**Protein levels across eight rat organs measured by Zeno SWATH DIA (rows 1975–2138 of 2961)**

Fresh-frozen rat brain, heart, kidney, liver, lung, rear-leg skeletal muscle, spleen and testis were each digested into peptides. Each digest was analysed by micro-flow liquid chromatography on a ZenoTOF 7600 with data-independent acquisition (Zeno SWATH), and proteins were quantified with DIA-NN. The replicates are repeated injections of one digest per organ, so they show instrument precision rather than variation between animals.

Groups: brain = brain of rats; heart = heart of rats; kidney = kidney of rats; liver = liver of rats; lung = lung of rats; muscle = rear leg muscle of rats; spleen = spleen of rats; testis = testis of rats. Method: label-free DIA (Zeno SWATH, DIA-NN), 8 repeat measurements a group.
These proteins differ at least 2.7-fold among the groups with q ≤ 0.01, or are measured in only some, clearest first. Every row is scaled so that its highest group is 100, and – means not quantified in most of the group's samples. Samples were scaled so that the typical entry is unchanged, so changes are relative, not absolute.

Gene	Accession	Description	brain	heart	kidney	liver	lung	muscle	spleen	testis
Plcg2	P24135	1-phosphatidylinositol 4,5-bisphosphate phosphodiesterase gamma-2	–	–	12	–	28	–	100	24
Psmd1	O88761	26S proteasome non-ATPase regulatory subunit 1	47	37	48	65	44	59	47	100
Elob	P62870	Elongin-B	74	60	41	37	48	97	51	100
Ppp1r9a	O35867	Neurabin-1	100	–	–	–	–	–	–	10
Bzw1	Q6P7P5	eIF5-mimic protein 2	50	33	41	32	47	53	33	100
Dync1i1	Q63100	Cytoplasmic dynein 1 intermediate chain 1	100	–	–	–	–	–	–	10
Rab34	Q5U1Y1	Ras-related protein Rab-34	51	–	100	33	34	–	12	35
Rpa2	Q63528	Replication protein A 32 kDa subunit	21	20	31	35	53	–	100	63
Gmppa	Q5XIC1	Mannose-1-phosphate guanylyltransferase regulatory subunit alpha	38	19	30	100	40	–	47	21
Prmt1	Q63009	Protein arginine N-methyltransferase 1	53	21	30	14	51	33	42	100
Abcb1	P43245	ATP-dependent translocase ABCB1	74	–	100	57	41	–	–	14
Arhgef6	Q5XXR3	Rho guanine nucleotide exchange factor 6	–	29	–	–	16	–	37	100
Olfml3	B0BNI5	Olfactomedin-like protein 3	–	–	35	–	100	–	–	19
Sort1	O54861	Sortilin	100	–	13	–	67	–	42	56
Itpr1	P29994	Inositol 1,4,5-trisphosphate-gated calcium channel ITPR1	100	81	34	15	25	–	21	15
Caprin1	Q5M9G3	Caprin-1	44	49	74	71	43	34	100	54
Cept1	Q6AXM5	Choline/ethanolaminephosphotransferase 1	26	–	34	100	37	27	51	–
Add2	Q05764	Beta-adducin	100	9	–	–	5	–	9	–
Ehd3	Q8R491	EH domain-containing protein 3	100	33	57	96	69	26	67	37
Rbm4b	Q64LC9	RNA-binding protein 4B	27	–	40	25	30	–	84	100
Abhd10	Q5I0K5	Palmitoyl-protein thioesterase ABHD10, mitochondrial	27	51	7	15	–	–	–	100
Hbs1l	Q6AXM7	HBS1-like protein	38	55	34	27	26	59	27	100
Lyrm9	B2RZD7	LYR motif-containing protein 9	23	100	26	24	–	–	–	10
U2af1l4	Q7TP17	Splicing factor U2AF 26 kDa subunit	20	100	32	40	42	60	87	66
Strn3	P58405	Striatin-3	90	90	44	26	61	100	49	29
Fam98a	Q5FWT1	Protein FAM98A	41	36	47	57	29	61	27	100
Atat1	Q6MG11	Alpha-tubulin N-acetyltransferase 1	100	–	–	–	–	–	–	13
Mrps26	Q9EPJ3	Small ribosomal subunit protein mS26	42	100	74	55	25	56	30	28
Eif5b	B2GUV7	Eukaryotic translation initiation factor 5B	36	24	48	50	46	53	60	100
Fcho2	D3ZYR1	F-BAR domain only protein 2	25	26	81	36	86	–	100	41
Gaa	Q6P7A9	Lysosomal alpha-glucosidase	51	25	100	24	18	24	35	44
Eif4h	Q5XI72	Eukaryotic translation initiation factor 4H	100	72	58	62	77	33	97	71
Hsd17b13	Q5M875	17-beta-hydroxysteroid dehydrogenase 13	–	–	–	100	–	–	2	–
Clip2	O55156	CAP-Gly domain-containing linker protein 2	100	–	43	58	19	–	39	–
Mapkapk3	Q66H84	MAP kinase-activated protein kinase 3	–	72	36	19	33	100	49	29
Spg7	Q7TT47	Mitochondrial inner membrane m-AAA protease component paraplegin	94	100	65	51	63	75	51	36
Enpep	P50123	Glutamyl aminopeptidase	6	9	100	8	12	–	–	–
Pex19	Q9QYU1	Peroxisomal biogenesis factor 19	54	100	28	83	18	53	31	32
Cfap97	Q66H34	Cilia- and flagella-associated protein 97	–	–	–	–	85	–	100	15
Casp8	Q9JHX4	Caspase-8	–	37	13	11	51	–	100	–
Stat3	P52631	Signal transducer and activator of transcription 3	29	69	51	32	100	41	62	22
Jpt2	Q5BK20	Jupiter microtubule associated homolog 2	27	40	31	73	21	–	100	50
Dlgap4	P97839	Disks large-associated protein 4	94	–	31	19	100	–	66	90
Tmed7	D3ZTX0	Transmembrane emp24 domain-containing protein 7	29	27	53	100	47	37	33	90
Casp3	P55213	Caspase-3	18	–	25	100	37	–	67	–
Serpind1	Q64268	Heparin cofactor 2	–	91	33	43	100	–	26	89
Q66H24	Q66H24	Uncharacterized protein C9orf40 homolog	–	–	–	–	–	–	11	100
Ctnnbl1	Q4V8K2	Beta-catenin-like protein 1	30	–	36	36	55	–	89	100
Mrpl14	Q7M0E7	Large ribosomal subunit protein uL14m	30	100	65	52	27	46	37	40
Ap1m1	Q32Q06	AP-1 complex subunit mu-1	99	23	84	66	66	29	54	100
Pitpnm1	Q5U2N3	Membrane-associated phosphatidylinositol transfer protein 1	100	–	7	–	–	–	10	11
Pcsk1n	Q9QXU9	ProSAAS	100	–	–	–	–	–	4	–
Lgals3bp	O70513	Galectin-3-binding protein	–	–	28	32	55	–	100	37
Itsn1	Q9WVE9	Intersectin-1	100	39	30	52	30	–	47	18
Npl	Q66H59	N-acetylneuraminate lyase	20	17	100	12	43	18	87	39
Pla2g15	Q675A5	Lysosomal phospholipase A and acyltransferase	28	–	18	14	100	–	47	9
Inpp5j	Q9JMC1	Phosphatidylinositol 4,5-bisphosphate 5-phosphatase A	100	–	16	15	–	–	–	–
Klhl41	Q9ER30	Kelch-like protein 41	–	5	–	–	–	100	–	–
Eif2s3y	C9WPN6	Eukaryotic translation initiation factor 2 subunit 3, Y-linked	22	–	27	45	35	36	36	100
Fam221a	Q4V8D7	Protein FAM221A	7	–	–	–	–	–	–	100
Pex14	Q642G4	Peroxisomal membrane protein PEX14	37	–	27	100	26	–	19	71
Cep55	Q4V7C8	Centrosomal protein of 55 kDa	–	–	34	100	–	–	–	17
Cyld	Q66H62	Ubiquitin carboxyl-terminal hydrolase CYLD	100	–	13	–	18	–	34	43
Vps45	O08700	Vacuolar protein sorting-associated protein 45	100	38	36	25	43	48	29	25
Pex5	Q2M2R8	Peroxisomal targeting signal 1 receptor	31	–	32	100	33	–	32	22
Nae1	Q9Z1A5	NEDD8-activating enzyme E1 regulatory subunit	39	39	18	14	19	35	14	100
Cyp2a1	P11711	Cytochrome P450 2A1	–	–	–	100	–	–	–	7
Mtmr6	A0A0G2JXT6	Phosphatidylinositol-3,5-bisphosphate 3-phosphatase MTMR6	40	–	44	15	60	–	48	100
Aox1	Q9Z0U5	Aldehyde oxidase 1	9	17	11	100	5	–	9	10
Grb14	O88900	Growth factor receptor-bound protein 14	13	100	–	61	–	31	–	27
Tsfm	Q9QYU2	Elongation factor Ts, mitochondrial	47	100	62	51	20	54	22	86
Dlg3	Q62936	Disks large homolog 3	100	–	6	–	–	–	–	–
Tsc22d4	Q3B8N7	TSC22 domain family protein 4	–	58	8	–	100	–	50	17
Ublcp1	Q5FWT7	Ubiquitin-like domain-containing CTD phosphatase 1	24	–	18	14	27	–	45	100
Uchl3	Q91Y78	Ubiquitin carboxyl-terminal hydrolase isozyme L3	32	35	19	26	15	31	34	100
Sparcl1	P24054	SPARC-like protein 1	100	19	–	–	27	–	–	–
Lrrfip2	Q4V7E8	Leucine-rich repeat flightless-interacting protein 2	33	85	34	46	71	36	76	100
Phf5a	P83871	PHD finger-like domain-containing protein 5A	20	–	34	35	28	–	100	50
Nfia	P09414	Nuclear factor 1 A-type	–	–	18	26	61	100	14	20
Trmt10c	Q5U2R4	tRNA methyltransferase 10 homolog C	29	58	35	48	42	100	30	23
Orc4	Q6P9Z8	Origin recognition complex subunit 4	100	–	26	13	–	–	8	16
Cstf1	Q5BJQ6	Cleavage stimulation factor subunit 1	21	–	31	47	30	–	89	100
Pir	Q5M827	Pirin	46	61	28	90	89	100	48	45
Arfgef2	Q7TSU1	Brefeldin A-inhibited guanine nucleotide-exchange protein 2	100	30	96	56	51	–	39	67
Ripor1	Q4FZU8	Rho family-interacting cell polarization regulator 1	57	47	26	–	100	–	26	18
Snx27	Q8K4V4	Sorting nexin-27	84	35	57	42	46	36	36	100
Fbxo7	Q68FS3	F-box only protein 7	82	26	35	58	45	–	78	100
Cc2d1b	Q5FVK6	Coiled-coil and C2 domain-containing protein 1B	32	36	27	21	47	100	69	28
Dnph1	O35820	5-hydroxymethyl-dUMP N-hydrolase	12	–	14	28	–	–	32	100
Ddx46	Q62780	Probable ATP-dependent RNA helicase DDX46	34	37	36	32	40	26	73	100
Ptprs	Q64605	Receptor-type tyrosine-protein phosphatase S	100	–	30	25	65	–	26	11
Cdk2	Q63699	Cyclin-dependent kinase 2	–	–	16	24	24	–	55	100
Gna11	Q9JID2	Guanine nucleotide-binding protein subunit alpha-11	100	–	47	35	51	–	26	17
Scoc	Q5RJZ6	Short coiled-coil protein	100	48	28	24	42	–	76	34
Plxna3	D3ZPX4	Plexin-A3	100	–	18	–	17	–	13	20
Nubp2	Q68FS1	Cytosolic Fe-S cluster assembly factor NUBP2	33	42	99	74	30	47	100	39
Eif2b3	P70541	Translation initiation factor eIF2B subunit gamma	33	33	37	44	34	42	44	100
Yap1	Q2EJA0	Transcriptional coactivator YAP1	–	100	46	54	51	–	31	32
Akap7	Q6JP77	A-kinase anchor protein 7 isoforms delta and gamma	100	–	–	–	19	–	–	11
Cdh1	Q9R0T4	Cadherin-1	–	–	62	26	100	–	38	–
Pdpk1	O55173	3-phosphoinositide-dependent protein kinase 1	100	–	24	17	23	–	25	41
Rab11fip1	Q3B7T9	Rab11 family-interacting protein 1	16	–	–	–	26	–	100	24
Vsnl1	P62762	Visinin-like protein 1	100	–	–	–	4	–	–	–
Cyp4f4	P51869	Cytochrome P450 4F4	–	–	–	100	–	–	–	16
Cacnb1	P54283	Voltage-dependent L-type calcium channel subunit beta-1	15	–	–	–	–	100	–	–
Myg1	Q641W2	MYG1 exonuclease	41	29	34	33	25	36	53	100
Rraga	Q63486	Ras-related GTP-binding protein A	100	37	60	24	50	52	35	36
Lrrfip1	Q66HF9	Leucine-rich repeat flightless-interacting protein 1	21	46	23	26	51	41	100	26
Brcc3	B2RYM5	Lys-63-specific deubiquitinase BRCC36	64	73	77	83	81	–	100	27
Nup88	O08658	Nuclear pore complex protein Nup88	19	–	35	26	38	–	100	58
Ist1	Q568Z6	IST1 homolog	100	42	78	18	86	30	85	75
Eif3g	Q5RK09	Eukaryotic translation initiation factor 3 subunit G	33	36	54	68	51	54	74	100
Mrpl23	Q63750	Large ribosomal subunit protein uL23m	20	100	68	31	–	54	27	32
Clstn1	Q6Q0N0	Calsyntenin-1	100	–	–	–	10	–	–	5
Eif3h	Q6P9U8	Eukaryotic translation initiation factor 3 subunit H	46	37	67	88	64	60	80	100
Gnl1	Q6MG06	Guanine nucleotide-binding protein-like 1	100	30	46	40	38	–	31	99
Trip10	P97531	Cdc42-interacting protein 4	–	46	23	–	76	100	32	–
Wipi2	Q6AY57	WD repeat domain phosphoinositide-interacting protein 2	100	–	24	57	30	–	37	69
Il33	Q66H70	Interleukin-33	–	–	22	–	100	–	15	–
Ryr1	F1LMY4	Ryanodine receptor 1	17	–	–	9	18	100	15	4
Entpd2	O35795	Ectonucleoside triphosphate diphosphohydrolase 2	51	100	29	–	–	52	91	88
Cyp2d1	P10633	Cytochrome P450 2D1	–	–	8	100	–	–	–	–
Cyp2b1	P00176	Cytochrome P450 2B1	14	–	–	33	100	–	79	–
Fhit	Q9JIX3	Bis(5'-adenosyl)-triphosphatase	100	33	49	36	27	–	21	47
Hspa14	Q6AYB4	Heat shock 70 kDa protein 14	18	–	30	22	33	–	65	100
Hsdl1	Q4V8B7	Inactive hydroxysteroid dehydrogenase-like protein 1	100	–	12	–	30	–	–	42
Mettl26	Q497C3	Methyltransferase-like 26	20	–	100	62	18	–	57	36
Cd82	O70352	CD82 antigen	100	–	37	19	24	–	57	–
Ubac1	Q5XIR9	Ubiquitin-associated domain-containing protein 1	33	70	17	–	32	100	49	61
F12	D3ZTE0	Coagulation factor XII	–	100	28	40	67	–	21	44
Prpf6	A1A5S1	Pre-mRNA-processing factor 6	29	–	33	27	55	–	74	100
Chordc1	D4A4T9	Cysteine and histidine-rich domain-containing protein 1	89	83	55	55	37	100	69	42
Palmd	Q4KM62	Palmdelphin	6	100	5	30	16	21	–	–
Trim3	O70277	Tripartite motif-containing protein 3	100	–	36	–	58	–	46	15
Dkc1	P40615	H/ACA ribonucleoprotein complex subunit DKC1	26	20	43	54	56	44	100	53
Lrrc7	P70587	Leucine-rich repeat-containing protein 7	100	–	38	27	18	–	26	23
Pole3	Q642A5	DNA polymerase epsilon subunit 3	–	–	18	–	17	–	40	100
Nme7	Q9QXL7	Nucleoside diphosphate kinase homolog 7	13	–	12	–	21	–	–	100
Plcd1	P10688	1-phosphatidylinositol 4,5-bisphosphate phosphodiesterase delta-1	95	57	17	–	100	46	–	35
Rasa3	Q9QYJ2	Ras GTPase-activating protein 3	54	–	18	–	36	–	100	–
Ppm1b	P35815	Protein phosphatase 1B	38	51	49	62	33	63	48	100
Scfd1	Q62991	Sec1 family domain-containing protein 1	41	30	39	53	43	32	40	100
Mcrip1	B0BN72	Mapk-regulated corepressor-interacting protein 1	61	–	22	25	37	–	57	100
Dock9	Q63603	Dedicator of cytokinesis protein 9	17	100	23	21	23	–	–	–
Scrn2	Q6AYR8	Secernin-2	15	40	81	100	44	35	32	34
Gadd45gip1	Q5XJW2	Large ribosomal subunit protein mL64	18	100	45	31	–	33	26	20
Naa25	Q6QI44	N-alpha-acetyltransferase 25, NatB auxiliary subunit	57	28	30	14	28	40	29	100
Clns1a	Q04753	Methylosome subunit pICln	44	65	36	22	49	–	82	100
Pde2a	Q01062	cGMP-dependent 3',5'-cyclic phosphodiesterase	100	–	5	5	8	–	11	–
Dlg4	P31016	Disks large homolog 4	100	–	–	–	–	–	–	3
Clec2d11	Q0H8B9	C-type lectin domain family 2 member D11	–	–	12	15	100	–	32	–
Sec61a1	P61621	Protein transport protein Sec61 subunit alpha isoform 1	51	–	37	100	86	–	29	68
Hcfc2	Q5RKG2	Host cell factor 2	–	–	12	–	21	–	100	23
Iws1	Q3SWT4	Protein IWS1 homolog	27	–	33	–	46	–	87	100
Ppp1r11	Q6MFY6	E3 ubiquitin-protein ligase PPP1R11	100	35	24	31	22	–	61	70
Plbd2	Q4QQW8	Putative phospholipase B-like 2	50	–	41	29	57	–	57	100
Hgs	Q9JJ50	Hepatocyte growth factor-regulated tyrosine kinase substrate	100	26	52	28	54	–	31	35
Pgrmc2	Q5XIU9	Membrane-associated progesterone receptor component 2	43	49	35	100	52	49	66	83
Mapk8ip3	E9PSK7	C-Jun-amino-terminal kinase-interacting protein 3	100	56	59	34	57	–	42	26
Lamtor1	Q6P791	Ragulator complex protein LAMTOR1	47	52	80	50	62	31	100	38
Bspry	Q6P6S3	B box and SPRY domain-containing protein	–	–	8	–	–	–	–	100
Eipr1	Q5PPK9	EARP and GARP complex-interacting protein 1	100	–	30	22	37	–	36	56
Cd2ap	F1LRS8	CD2-associated protein	29	17	64	43	41	–	100	22
Ubr4	Q2TL32	E3 ubiquitin-protein ligase UBR4	62	42	33	34	45	68	43	100